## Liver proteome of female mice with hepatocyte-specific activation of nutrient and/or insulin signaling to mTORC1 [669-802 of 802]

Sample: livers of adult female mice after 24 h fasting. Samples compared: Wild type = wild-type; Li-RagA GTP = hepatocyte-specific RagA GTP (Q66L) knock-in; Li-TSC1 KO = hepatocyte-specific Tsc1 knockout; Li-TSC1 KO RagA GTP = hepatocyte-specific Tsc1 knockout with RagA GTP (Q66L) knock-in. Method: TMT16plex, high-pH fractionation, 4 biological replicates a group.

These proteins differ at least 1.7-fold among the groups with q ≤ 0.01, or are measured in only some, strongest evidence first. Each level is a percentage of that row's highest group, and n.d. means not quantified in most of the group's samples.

symbol	protein	Wild type	Li-RagA GTP	Li-TSC1 KO	Li-TSC1 KO RagA GTP
Slc27a1	Long-chain fatty acid transport protein 1	100	87	94	55
Pi16	Peptidase inhibitor 16	100	72	60	47
H2-Ab1	H-2 class II histocompatibility antigen, A beta chain	46	48	68	100
Hk2	Hexokinase-2	50	48	58	100
Pcbp3	Poly(rC)-binding protein 3	54	63	74	100
Rgn	Regucalcin	88	100	74	54
Gp1ba	Platelet glycoprotein Ib alpha chain	100	74	69	54
Angptl6	Angiopoietin-related protein 6	67	100	98	47
Atp2a3	Sarcoplasmic/endoplasmic reticulum calcium ATPase 3	100	74	64	55
Fbln2	Fibulin-2	56	52	52	100
Vnn3	Vascular non-inflammatory molecule 3	100	74	69	52
Apcs	Serum amyloid P-component	71	55	54	100
Gstp1	Glutathione S-transferase P 1	52	56	54	100
Ugt3a1	UDP-glucuronosyltransferase 3A1	100	90	77	47
Gimap8	GTPase IMAP family member 8	74	100	93	57
Fkbp7	Peptidyl-prolyl cis-trans isomerase FKBP7	58	57	63	100
Adss1	Adenylosuccinate synthetase isozyme 1	100	77	65	55
H1-0	Histone H1.0	100	84	86	57
Ncam1	Neural cell adhesion molecule 1	57	53	72	100
Pfkp	ATP-dependent 6-phosphofructokinase, platelet type	58	55	89	100
Eci2	Enoyl-CoA delta isomerase 2	100	88	68	55
Apoa1	Apolipoprotein A-I	100	79	88	51
Ctss	Cathepsin S	57	48	52	100
Septin5	Septin-5	57	58	62	100
Prg2	Bone marrow proteoglycan	42	44	63	100
Cyp3a25	Cytochrome P450 3A25	100	94	84	51
Anxa13	Annexin A13	41	39	100	74
Islr	Immunoglobulin superfamily containing leucine-rich repeat protein	54	66	84	100
Vtn	Vitronectin	66	63	49	100
Cep350	Centrosome-associated protein 350	89	100	47	61
Cyp3a13	Cytochrome P450 3A13	63	68	58	100
Klkb1	Plasma kallikrein	100	81	77	58
Myl12a	Myosin, light chain 12A, regulatory, non-sarcomeric	44	45	51	100
Cyp2c38	Cytochrome P450 2C38	100	41	33	33
Krt19	Keratin, type I cytoskeletal 19	46	43	83	100
Rcl1	RNA 3'-terminal phosphate cyclase-like protein	100	67	62	53
Gp5	Platelet glycoprotein V	100	79	68	56
Nr1h4	Bile acid receptor	100	88	87	55
S100a10	Protein S100-A10	51	57	73	100
Sqor	Sulfide:quinone oxidoreductase, mitochondrial	60	53	57	100
Capn6	Calpain-6	56	72	62	100
Phospho1	Phosphoethanolamine/phosphocholine phosphatase	90	70	100	50
Adh4	All-trans-retinol dehydrogenase [NAD(+)] ADH4	67	71	49	100
Cyp2c29	Cytochrome P450 2C29	96	100	74	53
Pgm5	Phosphoglucomutase-like protein 5	90	93	100	48
Tymp	Thymidine phosphorylase	100	95	41	35
Mcm5	DNA replication licensing factor MCM5	52	67	65	100
Krt7	Keratin, type II cytoskeletal 7	46	45	90	100
Fgd4	FYVE, RhoGEF and PH domain-containing protein 4	100	83	80	50
Lyz2	Lysozyme C-2	65	57	52	100
Hamp/Hamp2	Hepcidin	100	92	58	50
Golm1	Golgi membrane protein 1	51	64	57	100
Aldh1a7	Aldehyde dehydrogenase, cytosolic 1	77	63	57	100
Impa2	Inositol monophosphatase 2	100	67	73	57
Rac2	Ras-related C3 botulinum toxin substrate 2	55	52	53	100
Cd36	Platelet glycoprotein 4	74	51	100	77
Cth	Cystathionine gamma-lyase	69	87	56	100
Gtpbp10	GTP-binding protein 10	75	75	55	100
Coro2a	Coronin-2A	54	56	68	100
Bet1l	BET1-like protein	66	64	57	100
Egfl7	Epidermal growth factor-like protein 7	49	51	100	97
Pcsk5	Proprotein convertase subtilisin/kexin type 5	62	57	64	100
Csad	Cysteine sulfinic acid decarboxylase	100	59	54	41
Ptgr1	Prostaglandin reductase 1	57	60	91	100
Amy1	Alpha-amylase 1	100	92	89	45
Ifi47	GTP-binding protein	57	71	70	100
Q99KU6	Bombesin receptor-activated protein C6orf89 homolog	88	73	100	54
Mmrn2	Multimerin-2	57	56	53	100
Mpv17l	Mpv17-like protein	99	100	73	55
Abhd2	Monoacylglycerol lipase ABHD2	90	85	100	49
Pdlim2	PDZ and LIM domain protein 2	56	55	64	100
Rbp4	Retinol-binding protein 4	98	100	65	52
Dnajc12	DnaJ homolog subfamily C member 12	59	72	57	100
Rhbg	Ammonium transporter Rh type B	100	80	84	49
Upp2	Uridine phosphorylase 2	47	61	67	100
Mcm4	DNA replication licensing factor MCM4	50	68	63	100
Efcab6	EF-hand calcium-binding domain-containing protein 6	72	100	79	56
Cox6a1	Cytochrome c oxidase subunit 6A1, mitochondrial	100	78	66	42
Cyp51a1	Lanosterol 14-alpha demethylase	56	85	55	100
Nin	Ninein	100	76	61	39
Apoa2	Apolipoprotein A-II	85	100	71	55
Cpa4/Cpa2	Carboxypeptidase A4	100	83	65	47
Zfp60	Zinc finger protein 60	100	52	67	49
Chd7	Chromodomain-helicase-DNA-binding protein 7	56	100	48	46
Ddo	D-aspartate oxidase	86	100	81	57
Ctsl	Procathepsin L	54	64	57	100
Mcm6	DNA replication licensing factor MCM6	57	72	70	100
Fgl1	Fibrinogen-like protein 1	64	66	56	100
Q9D7E4	UPF0449 protein C19orf25 homolog	57	63	70	100
Cyp2c50	Cytochrome P450 2C50	81	100	88	57
Cyp2u1	Cytochrome P450 2U1	57	70	100	66
Naaa	N-acylethanolamine-hydrolyzing acid amidase	72	69	56	100
Acss2	Acetyl-coenzyme A synthetase, cytoplasmic	74	100	75	53
Rab34	Ras-related protein Rab-34	64	58	70	100
Ncoa1	Nuclear receptor coactivator 1	100	90	97	57
Hspb1	Heat shock protein beta-1	44	59	92	100
Fdps	Farnesyl pyrophosphate synthase	55	71	100	57
Cyp2f2	Cytochrome P450 2F2	52	56	100	65
Ctsk	Cathepsin K	77	72	53	100
Zbp1	Z-DNA-binding protein 1	53	63	57	100
Idi1	Isopentenyl-diphosphate Delta-isomerase 1	71	90	56	100
Prkrip1	PRKR-interacting protein 1	54	54	62	100
Ear2	Eosinophil cationic protein 2	59	56	58	100
Fyb1	FYN-binding protein 1	67	57	60	100
Cfd	Complement factor D	100	75	60	52
Akr1c19	Aldo-keto reductase family 1, member C19	59	69	49	100
Cyp2c37	Cytochrome P450 2C37	73	97	100	55
Smug1	Single-strand selective monofunctional uracil DNA glycosylase	100	71	70	54
Pdk3	[Pyruvate dehydrogenase (acetyl-transferring)] kinase isozyme 3, mitochondrial	69	55	70	100
Ighv14-2	Immunoglobulin heavy variable 14-2	57	46	42	100
Scd1/Scd3	Acyl-CoA desaturase 1	50	97	75	100
Igkv10-94	Immunoglobulin kappa variable 10-94	54	44	71	100
Serpinb1a	Leukocyte elastase inhibitor A	58	100	73	92
Calm3/Calm2/Calm1	Calmodulin-3	52	59	62	100
Cyp2d9	Cytochrome P450 2D9	57	63	71	100
Tmod1	Tropomodulin-1	100	74	88	54
Helz	Probable helicase with zinc finger domain	100	68	88	51
Gbp1	Guanylate-binding protein 1	73	81	100	49
Fabp5	Fatty acid-binding protein 5	49	69	100	57
Dbn1	Drebrin	58	58	64	100
Tgtp1/Tgtp2	T-cell-specific guanine nucleotide triphosphate-binding protein 1	51	66	92	100
Keg1	Glycine N-acyltransferase-like protein Keg1	92	100	67	56
Slc39a11	Zinc transporter ZIP11	54	63	67	100
Txnip	Thioredoxin-interacting protein	100	81	69	55
Srd5a1	3-oxo-5-alpha-steroid 4-dehydrogenase 1	90	56	56	100
Ear6	Ear6 protein	66	55	55	100
Dpep1	Dipeptidase 1	63	56	73	100
Dynll2	Dynein light chain 2, cytoplasmic	61	57	100	73
Pcp4l1	Purkinje cell protein 4-like protein 1	93	100	98	56
Cpt1b	Carnitine O-palmitoyltransferase 1, muscle isoform	84	100	94	57
Saa4	Serum amyloid A-4 protein	69	55	74	100
Pkp1	Plakophilin-1	100	98	71	56
Epcam	Epithelial cell adhesion molecule	53	66	100	61
Fdft1	Squalene synthase	57	100	64	77